## Hypothalamic proteome of diet-induced obese mice after a single dose of a GLP-1 receptor agonist, tesaglitazar or a GLP-1RA–tesaglitazar conjugate

Male C57BL/6J mice made obese on a high-fat diet received one subcutaneous injection of vehicle, a GLP-1 receptor agonist, the PPARα/γ dual agonist tesaglitazar, or a single molecule in which tesaglitazar is covalently linked to the GLP-1 receptor agonist. The hypothalamus was collected 10 hours later and analysed by label-free data-independent proteomics. The conjugate is meant to deliver tesaglitazar selectively into cells that carry the GLP-1 receptor, which is abundant in the hypothalamus. PPARα and PPARγ are nuclear receptors that control lipid and glucose metabolism, and PPARγ signalling in the hypothalamus has been linked to food intake.

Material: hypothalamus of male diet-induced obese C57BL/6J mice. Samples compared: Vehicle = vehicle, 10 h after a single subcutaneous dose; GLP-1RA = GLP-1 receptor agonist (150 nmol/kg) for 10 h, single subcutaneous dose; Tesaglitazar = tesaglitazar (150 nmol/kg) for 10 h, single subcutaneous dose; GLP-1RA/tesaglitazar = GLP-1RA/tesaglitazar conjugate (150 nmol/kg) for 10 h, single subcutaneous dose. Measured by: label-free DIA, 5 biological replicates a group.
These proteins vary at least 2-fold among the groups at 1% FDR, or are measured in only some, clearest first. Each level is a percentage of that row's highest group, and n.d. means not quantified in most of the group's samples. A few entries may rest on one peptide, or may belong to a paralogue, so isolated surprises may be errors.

gene name	protein name	Vehicle	GLP-1RA	Tesaglitazar	GLP-1RA/tesaglitazar
Nup107	Nuclear pore complex protein Nup107	100	17	86	7
Ptma	Prothymosin alpha	43	100	71	75
Zfp941	Protein Zfp941	100	37	75	40
Thnsl2	Threonine synthase-like 2	97	47	100	34
4930467E23Rik	Protein 4930467E23Rik	54	93	49	100
Skic3	Superkiller complex protein 3	50	100	59	83
Lrp1	Prolow-density lipoprotein receptor-related protein 1	72	65	100	45
Polr2a	DNA-directed RNA polymerase II subunit RPB1	91	42	100	48
Hmgb2	High mobility group protein B2	100	49	65	53
Synm	Synemin	100	74	74	48
Ankh	Mineralization regulator ANKH	49	100	60	63

Nup107 and the large RNA polymerase II subunit Polr2a are lower in both groups that received the GLP-1 receptor agonist, alone or conjugated, than in the vehicle and tesaglitazar groups. Prothymosin alpha is highest after the GLP-1 receptor agonist, and Hmgb2 peaks in vehicle-treated mice.